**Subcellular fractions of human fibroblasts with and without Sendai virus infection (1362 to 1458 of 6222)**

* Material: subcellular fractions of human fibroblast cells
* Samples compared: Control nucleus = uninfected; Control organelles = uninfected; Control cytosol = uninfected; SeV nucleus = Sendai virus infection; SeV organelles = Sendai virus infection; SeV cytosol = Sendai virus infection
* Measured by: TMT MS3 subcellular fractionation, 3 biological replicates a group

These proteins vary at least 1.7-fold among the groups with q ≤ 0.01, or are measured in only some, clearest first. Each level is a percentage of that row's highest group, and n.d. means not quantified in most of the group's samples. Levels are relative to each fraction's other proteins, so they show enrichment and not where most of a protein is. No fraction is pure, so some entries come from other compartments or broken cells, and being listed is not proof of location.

High mobility group nucleosome-binding domain-containing protein 4 (HMGN4) [O00479]: Control nucleus = 97, Control organelles = 28, Control cytosol = 10, SeV nucleus = 100, SeV organelles = 19, SeV cytosol = 8; Thioredoxin-related transmembrane protein 4 (TMX4) [Q9H1E5]: Control nucleus = 90, Control organelles = 53, Control cytosol = 14, SeV nucleus = 100, SeV organelles = 54, SeV cytosol = 12; Small ribosomal subunit protein uS3m (MRPS24) [Q96EL2]: Control nucleus = 69, Control organelles = 100, Control cytosol = 14, SeV nucleus = 59, SeV organelles = 90, SeV cytosol = 14; E3 ubiquitin-protein ligase HECW1 (HECW1) [Q76N89]: Control nucleus = 15, Control organelles = 26, Control cytosol = 100, SeV nucleus = 16, SeV organelles = 31, SeV cytosol = 99; Large neutral amino acids transporter small subunit 1 (SLC7A5) [Q01650]: Control nucleus = 48, Control organelles = 95, Control cytosol = 13, SeV nucleus = 56, SeV organelles = 100, SeV cytosol = 13; Histone deacetylase 2 (HDAC2) [Q92769]: Control nucleus = 89, Control organelles = 17, Control cytosol = 40, SeV nucleus = 100, SeV organelles = 16, SeV cytosol = 40; Aminopeptidase N (ANPEP) [P15144]: Control nucleus = 58, Control organelles = 100, Control cytosol = 22, SeV nucleus = 56, SeV organelles = 100, SeV cytosol = 22; DnaJ homolog subfamily C member 3 (DNAJC3) [Q13217]: Control nucleus = 81, Control organelles = 97, Control cytosol = 21, SeV nucleus = 77, SeV organelles = 100, SeV cytosol = 19; Ras GTPase-activating protein 1 (RASA1) [P20936]: Control nucleus = 19, Control organelles = 32, Control cytosol = 94, SeV nucleus = 21, SeV organelles = 36, SeV cytosol = 100; Protein phosphatase Slingshot homolog 3 (SSH3) [Q8TE77]: Control nucleus = 12, Control organelles = 16, Control cytosol = 94, SeV nucleus = 16, SeV organelles = 17, SeV cytosol = 100; Oxysterol-binding protein-related protein 8 (OSBPL8) [Q9BZF1]: Control nucleus = 73, Control organelles = 100, Control cytosol = 24, SeV nucleus = 73, SeV organelles = 99, SeV cytosol = 23; Osteoclast-stimulating factor 1 (OSTF1) [Q92882]: Control nucleus = 10, Control organelles = 18, Control cytosol = 85, SeV nucleus = 12, SeV organelles = 17, SeV cytosol = 100; WD repeat-containing protein 3 (WDR3) [Q9UNX4]: Control nucleus = 100, Control organelles = 25, Control cytosol = 17, SeV nucleus = 98, SeV organelles = 17, SeV cytosol = 18; Elongator complex protein 4 (ELP4) [Q96EB1]: Control nucleus = 13, Control organelles = 21, Control cytosol = 100, SeV nucleus = 14, SeV organelles = 24, SeV cytosol = 100; Guanine nucleotide-binding protein-like 3 (GNL3) [Q9BVP2]: Control nucleus = 100, Control organelles = 23, Control cytosol = 20, SeV nucleus = 97, SeV organelles = 19, SeV cytosol = 18.
Equilibrative nucleobase transporter 1 (SLC43A3) [Q8NBI5]: Control nucleus = 36, Control organelles = 100, Control cytosol = 9, SeV nucleus = 36, SeV organelles = 89, SeV cytosol = 7; Very-long-chain enoyl-CoA reductase (TECR) [Q9NZ01]: Control nucleus = 95, Control organelles = 93, Control cytosol = 20, SeV nucleus = 100, SeV organelles = 90, SeV cytosol = 20; Mortality factor 4-like protein 1 (MORF4L1) [Q9UBU8]: Control nucleus = 100, Control organelles = 19, Control cytosol = 14, SeV nucleus = 97, SeV organelles = 17, SeV cytosol = 12; Ubiquitin carboxyl-terminal hydrolase 25 (USP25) [Q9UHP3]: Control nucleus = 16, Control organelles = 22, Control cytosol = 99, SeV nucleus = 17, SeV organelles = 25, SeV cytosol = 100; Calcium/calmodulin-dependent protein kinase kinase 2 (CAMKK2) [Q96RR4]: Control nucleus = 15, Control organelles = 27, Control cytosol = 99, SeV nucleus = 16, SeV organelles = 31, SeV cytosol = 100; F-box-like/WD repeat-containing protein TBL1XR1 (TBL1XR1) [Q9BZK7]: Control nucleus = 82, Control organelles = 15, Control cytosol = 88, SeV nucleus = 100, SeV organelles = 15, SeV cytosol = 87; Ubiquitin-associated and SH3 domain-containing protein B (UBASH3B) [Q8TF42]: Control nucleus = 21, Control organelles = 34, Control cytosol = 100, SeV nucleus = 19, SeV organelles = 31, SeV cytosol = 90; Sterol-4-alpha-carboxylate 3-dehydrogenase, decarboxylating (NSDHL) [Q15738]: Control nucleus = 83, Control organelles = 100, Control cytosol = 19, SeV nucleus = 87, SeV organelles = 100, SeV cytosol = 19; Clustered mitochondria protein homolog (CLUH) [O75153]: Control nucleus = 23, Control organelles = 31, Control cytosol = 100, SeV nucleus = 25, SeV organelles = 34, SeV cytosol = 99; TP53-binding protein 1 (TP53BP1) [Q12888]: Control nucleus = 99, Control organelles = 16, Control cytosol = 35, SeV nucleus = 100, SeV organelles = 16, SeV cytosol = 27; Segment polarity protein dishevelled homolog DVL-2 (DVL2) [O14641]: Control nucleus = 18, Control organelles = 26, Control cytosol = 100, SeV nucleus = 17, SeV organelles = 29, SeV cytosol = 96; Regulation of nuclear pre-mRNA domain-containing protein 2 (RPRD2) [Q5VT52]: Control nucleus = 100, Control organelles = 23, Control cytosol = 23, SeV nucleus = 97, SeV organelles = 17, SeV cytosol = 21; Ubiquilin-1 (UBQLN1) [Q9UMX0]: Control nucleus = 16, Control organelles = 18, Control cytosol = 94, SeV nucleus = 17, SeV organelles = 19, SeV cytosol = 100; Glioma pathogenesis-related protein 1 (GLIPR1) [P48060]: Control nucleus = 63, Control organelles = 94, Control cytosol = 11, SeV nucleus = 70, SeV organelles = 100, SeV cytosol = 9; Nuclear valosin-containing protein-like (NVL) [O15381]: Control nucleus = 100, Control organelles = 27, Control cytosol = 22, SeV nucleus = 99, SeV organelles = 22, SeV cytosol = 18.
Holocytochrome c-type synthase (HCCS) [P53701]: Control nucleus = 100, Control organelles = 89, Control cytosol = 9, SeV nucleus = 89, SeV organelles = 75, SeV cytosol = 9; Male-enhanced antigen 1 (MEA1) [Q16626]: Control nucleus = 6, Control organelles = 8, Control cytosol = 100, SeV nucleus = 6, SeV organelles = 10, SeV cytosol = 92; Nucleolar protein 58 (NOP58) [Q9Y2X3]: Control nucleus = 94, Control organelles = 18, Control cytosol = 24, SeV nucleus = 100, SeV organelles = 17, SeV cytosol = 20; Transcription intermediary factor 1-beta (TRIM28) [Q13263]: Control nucleus = 100, Control organelles = 18, Control cytosol = 44, SeV nucleus = 96, SeV organelles = 17, SeV cytosol = 47; SAP domain-containing ribonucleoprotein (SARNP) [P82979]: Control nucleus = 100, Control organelles = 19, Control cytosol = 17, SeV nucleus = 97, SeV organelles = 15, SeV cytosol = 16; ADP-ribosylation factor-binding protein GGA1 (GGA1) [Q9UJY5]: Control nucleus = 16, Control organelles = 27, Control cytosol = 92, SeV nucleus = 15, SeV organelles = 27, SeV cytosol = 100; Thiol S-methyltransferase TMT1A (TMT1A) [Q9H8H3]: Control nucleus = 77, Control organelles = 100, Control cytosol = 8, SeV nucleus = 80, SeV organelles = 87, SeV cytosol = 8; cAMP-regulated phosphoprotein 19 (ARPP19) [P56211]: Control nucleus = 18, Control organelles = 23, Control cytosol = 100, SeV nucleus = 17, SeV organelles = 22, SeV cytosol = 98; High mobility group protein HMGI-C (HMGA2) [P52926]: Control nucleus = 96, Control organelles = 22, Control cytosol = 12, SeV nucleus = 100, SeV organelles = 17, SeV cytosol = 12; DNA mismatch repair protein Msh2 (MSH2) [P43246]: Control nucleus = 100, Control organelles = 22, Control cytosol = 36, SeV nucleus = 100, SeV organelles = 19, SeV cytosol = 34; Kinesin-associated protein 3 (KIFAP3) [Q92845]: Control nucleus = 16, Control organelles = 25, Control cytosol = 100, SeV nucleus = 17, SeV organelles = 26, SeV cytosol = 100; Mesencephalic astrocyte-derived neurotrophic factor (MANF) [P55145]: Control nucleus = 67, Control organelles = 97, Control cytosol = 18, SeV nucleus = 68, SeV organelles = 100, SeV cytosol = 16; Ubiquitin-conjugating enzyme E2 T (UBE2T) [Q9NPD8]: Control nucleus = 16, Control organelles = 21, Control cytosol = 100, SeV nucleus = 15, SeV organelles = 20, SeV cytosol = 99; UDP-glucuronic acid decarboxylase 1 (UXS1) [Q8NBZ7]: Control nucleus = 48, Control organelles = 100, Control cytosol = 14, SeV nucleus = 51, SeV organelles = 97, SeV cytosol = 13; Ubiquitin carboxyl-terminal hydrolase 24 (USP24) [Q9UPU5]: Control nucleus = 24, Control organelles = 30, Control cytosol = 99, SeV nucleus = 22, SeV organelles = 34, SeV cytosol = 100.
Splicing factor U2AF 35 kDa subunit (U2AF1) [Q01081]: Control nucleus = 99, Control organelles = 18, Control cytosol = 19, SeV nucleus = 100, SeV organelles = 16, SeV cytosol = 16; E3 ubiquitin-protein ligase RNF149 (RNF149) [Q8NC42]: Control nucleus = 17, Control organelles = 25, Control cytosol = 16, SeV nucleus = 50, SeV organelles = 100, SeV cytosol = 20; Collagen alpha-3(VI) chain (COL6A3) [P12111]: Control nucleus = 98, Control organelles = 100, Control cytosol = 25, SeV nucleus = 98, SeV organelles = 97, SeV cytosol = 24; Lipoma-preferred partner (LPP) [Q93052]: Control nucleus = 22, Control organelles = 21, Control cytosol = 100, SeV nucleus = 23, SeV organelles = 24, SeV cytosol = 95; Cyclin-Y-like protein 1 (CCNYL1) [Q8N7R7]: Control nucleus = 65, Control organelles = 100, Control cytosol = 14, SeV nucleus = 64, SeV organelles = 95, SeV cytosol = 11; Protein diaphanous homolog 1 (DIAPH1) [O60610]: Control nucleus = 17, Control organelles = 41, Control cytosol = 98, SeV nucleus = 18, SeV organelles = 44, SeV cytosol = 100; Glycogen [starch] synthase, muscle (GYS1) [P13807]: Control nucleus = 12, Control organelles = 100, Control cytosol = 60, SeV nucleus = 12, SeV organelles = 54, SeV cytosol = 76; Calcium-binding and coiled-coil domain-containing protein 2 (CALCOCO2) [Q13137]: Control nucleus = 19, Control organelles = 29, Control cytosol = 100, SeV nucleus = 22, SeV organelles = 43, SeV cytosol = 92; Double-strand break repair protein MRE11 (MRE11) [P49959]: Control nucleus = 93, Control organelles = 21, Control cytosol = 31, SeV nucleus = 100, SeV organelles = 18, SeV cytosol = 28; DNA ligase 3 (LIG3) [P49916]: Control nucleus = 92, Control organelles = 21, Control cytosol = 18, SeV nucleus = 100, SeV organelles = 23, SeV cytosol = 15; Heterogeneous nuclear ribonucleoprotein H3 (HNRNPH3) [P31942]: Control nucleus = 96, Control organelles = 22, Control cytosol = 20, SeV nucleus = 100, SeV organelles = 20, SeV cytosol = 19; EKC/KEOPS complex subunit TP53RK (TP53RK) [Q96S44]: Control nucleus = 39, Control organelles = 13, Control cytosol = 98, SeV nucleus = 29, SeV organelles = 12, SeV cytosol = 100; SURP and G-patch domain-containing protein 2 (SUGP2) [Q8IX01]: Control nucleus = 85, Control organelles = 19, Control cytosol = 22, SeV nucleus = 100, SeV organelles = 14, SeV cytosol = 22; U4/U6 small nuclear ribonucleoprotein Prp3 (PRPF3) [O43395]: Control nucleus = 100, Control organelles = 20, Control cytosol = 27, SeV nucleus = 94, SeV organelles = 17, SeV cytosol = 22; Transcription factor JunB (JUNB) [P17275]: Control nucleus = 45, Control organelles = 10, Control cytosol = 11, SeV nucleus = 100, SeV organelles = 13, SeV cytosol = 14.
Translation initiation factor eIF2B subunit alpha (EIF2B1) [Q14232]: Control nucleus = 16, Control organelles = 44, Control cytosol = 99, SeV nucleus = 16, SeV organelles = 42, SeV cytosol = 100; Sp110 nuclear body protein (SP110) [Q9HB58]: Control nucleus = 73, Control organelles = 13, Control cytosol = 13, SeV nucleus = 100, SeV organelles = 15, SeV cytosol = 13; Platelet-activating factor acetylhydrolase IB subunit beta (PAFAH1B1) [P43034]: Control nucleus = 18, Control organelles = 27, Control cytosol = 100, SeV nucleus = 18, SeV organelles = 33, SeV cytosol = 100; Heterogeneous nuclear ribonucleoprotein U-like protein 2 (HNRNPUL2) [Q1KMD3]: Control nucleus = 100, Control organelles = 24, Control cytosol = 23, SeV nucleus = 89, SeV organelles = 18, SeV cytosol = 24; Centrosomal protein 43 (CEP43) [O95684]: Control nucleus = 16, Control organelles = 36, Control cytosol = 86, SeV nucleus = 19, SeV organelles = 35, SeV cytosol = 100; Symplekin (SYMPK) [Q92797]: Control nucleus = 100, Control organelles = 26, Control cytosol = 21, SeV nucleus = 94, SeV organelles = 22, SeV cytosol = 19; Receptor-interacting serine/threonine-protein kinase 1 (RIPK1) [Q13546]: Control nucleus = 16, Control organelles = 35, Control cytosol = 96, SeV nucleus = 18, SeV organelles = 45, SeV cytosol = 100; CD99 antigen-like protein 2 (CD99L2) [Q8TCZ2]: Control nucleus = 75, Control organelles = 99, Control cytosol = 14, SeV nucleus = 56, SeV organelles = 100, SeV cytosol = 12; Chondroitin sulfate synthase 1 (CHSY1) [Q86X52]: Control nucleus = 42, Control organelles = 98, Control cytosol = 19, SeV nucleus = 42, SeV organelles = 100, SeV cytosol = 17; Tubulin-specific chaperone D (TBCD) [Q9BTW9]: Control nucleus = 16, Control organelles = 23, Control cytosol = 88, SeV nucleus = 17, SeV organelles = 27, SeV cytosol = 100; Sodium/potassium-transporting ATPase subunit beta-1 (ATP1B1) [P05026]: Control nucleus = 56, Control organelles = 100, Control cytosol = 16, SeV nucleus = 54, SeV organelles = 90, SeV cytosol = 16; Ubiquitin carboxyl-terminal hydrolase 11 (USP11) [P51784]: Control nucleus = 55, Control organelles = 19, Control cytosol = 100, SeV nucleus = 54, SeV organelles = 18, SeV cytosol = 98; Protein prenyltransferase alpha subunit repeat-containing protein 1 (PTAR1) [Q7Z6K3]: Control nucleus = 15, Control organelles = 25, Control cytosol = 100, SeV nucleus = 16, SeV organelles = 23, SeV cytosol = 94; SH3 domain-binding protein 5-like (SH3BP5L) [Q7L8J4]: Control nucleus = 14, Control organelles = 16, Control cytosol = 100, SeV nucleus = 15, SeV organelles = 17, SeV cytosol = 87; Small nuclear ribonucleoprotein Sm D3 (SNRPD3) [P62318]: Control nucleus = 90, Control organelles = 18, Control cytosol = 21, SeV nucleus = 100, SeV organelles = 18, SeV cytosol = 20.
Nucleolar protein 3 (NOL3) [O60936]: Control nucleus = 12, Control organelles = 14, Control cytosol = 99, SeV nucleus = 12, SeV organelles = 13, SeV cytosol = 100; Small nuclear ribonucleoprotein Sm D2 (SNRPD2) [P62316]: Control nucleus = 100, Control organelles = 22, Control cytosol = 27, SeV nucleus = 93, SeV organelles = 19, SeV cytosol = 24; Endoribonuclease LACTB2 (LACTB2) [Q53H82]: Control nucleus = 18, Control organelles = 20, Control cytosol = 100, SeV nucleus = 18, SeV organelles = 18, SeV cytosol = 95; Centromere protein L (CENPL) [Q8N0S6]: Control nucleus = 100, Control organelles = 18, Control cytosol = 18, SeV nucleus = 96, SeV organelles = 16, SeV cytosol = 17; Muscarinic acetylcholine receptor M2 (CHRM2) [P08172]: Control nucleus = 62, Control organelles = 100, Control cytosol = 9, SeV nucleus = 51, SeV organelles = 78, SeV cytosol = 9; Coatomer subunit gamma-1 (COPG1) [Q9Y678]: Control nucleus = 19, Control organelles = 28, Control cytosol = 96, SeV nucleus = 22, SeV organelles = 32, SeV cytosol = 100; Caspase-7 (CASP7) [P55210]: Control nucleus = 14, Control organelles = 23, Control cytosol = 96, SeV nucleus = 15, SeV organelles = 28, SeV cytosol = 100; Mediator of RNA polymerase II transcription subunit 24 (MED24) [O75448]: Control nucleus = 93, Control organelles = 22, Control cytosol = 19, SeV nucleus = 100, SeV organelles = 18, SeV cytosol = 17; Cytochrome b-c1 complex subunit 6, mitochondrial (UQCRH) [P07919]: Control nucleus = 57, Control organelles = 100, Control cytosol = 15, SeV nucleus = 65, SeV organelles = 80, SeV cytosol = 14; Ubiquitin-like protein 7 (UBL7) [Q96S82]: Control nucleus = 18, Control organelles = 15, Control cytosol = 100, SeV nucleus = 18, SeV organelles = 14, SeV cytosol = 99; Aldehyde dehydrogenase family 3 member A2 (ALDH3A2) [P51648]: Control nucleus = 80, Control organelles = 100, Control cytosol = 21, SeV nucleus = 82, SeV organelles = 96, SeV cytosol = 18; Sorting nexin-1 (SNX1) [Q13596]: Control nucleus = 21, Control organelles = 52, Control cytosol = 98, SeV nucleus = 21, SeV organelles = 53, SeV cytosol = 100; POTE ankyrin domain family member F (POTEF) [A5A3E0]: Control nucleus = 31, Control organelles = 19, Control cytosol = 100, SeV nucleus = 30, SeV organelles = 21, SeV cytosol = 94; Methyltransferase-like 26 (METTL26) [Q96S19]: Control nucleus = 15, Control organelles = 25, Control cytosol = 100, SeV nucleus = 16, SeV organelles = 29, SeV cytosol = 93; TBC1 domain family member 8B (TBC1D8B) [Q0IIM8]: Control nucleus = 20, Control organelles = 33, Control cytosol = 100, SeV nucleus = 19, SeV organelles = 38, SeV cytosol = 92.
RNA-binding protein FUS (FUS) [P35637]: Control nucleus = 94, Control organelles = 18, Control cytosol = 23, SeV nucleus = 100, SeV organelles = 19, SeV cytosol = 17; Protein arginine N-methyltransferase 1 (PRMT1) [Q99873]: Control nucleus = 72, Control organelles = 20, Control cytosol = 79, SeV nucleus = 71, SeV organelles = 18, SeV cytosol = 100; Zinc finger protein-like 1 (ZFPL1) [O95159]: Control nucleus = 47, Control organelles = 100, Control cytosol = 14, SeV nucleus = 43, SeV organelles = 88, SeV cytosol = 13; Filamin-C (FLNC) [Q14315]: Control nucleus = 26, Control organelles = 23, Control cytosol = 99, SeV nucleus = 25, SeV organelles = 26, SeV cytosol = 100; 5'-nucleotidase (NT5E) [P21589]: Control nucleus = 55, Control organelles = 100, Control cytosol = 20, SeV nucleus = 57, SeV organelles = 95, SeV cytosol = 21; Protein SCAF11 (SCAF11) [Q99590]: Control nucleus = 100, Control organelles = 21, Control cytosol = 18, SeV nucleus = 85, SeV organelles = 16, SeV cytosol = 15; Anillin (ANLN) [Q9NQW6]: Control nucleus = 79, Control organelles = 37, Control cytosol = 22, SeV nucleus = 100, SeV organelles = 33, SeV cytosol = 19.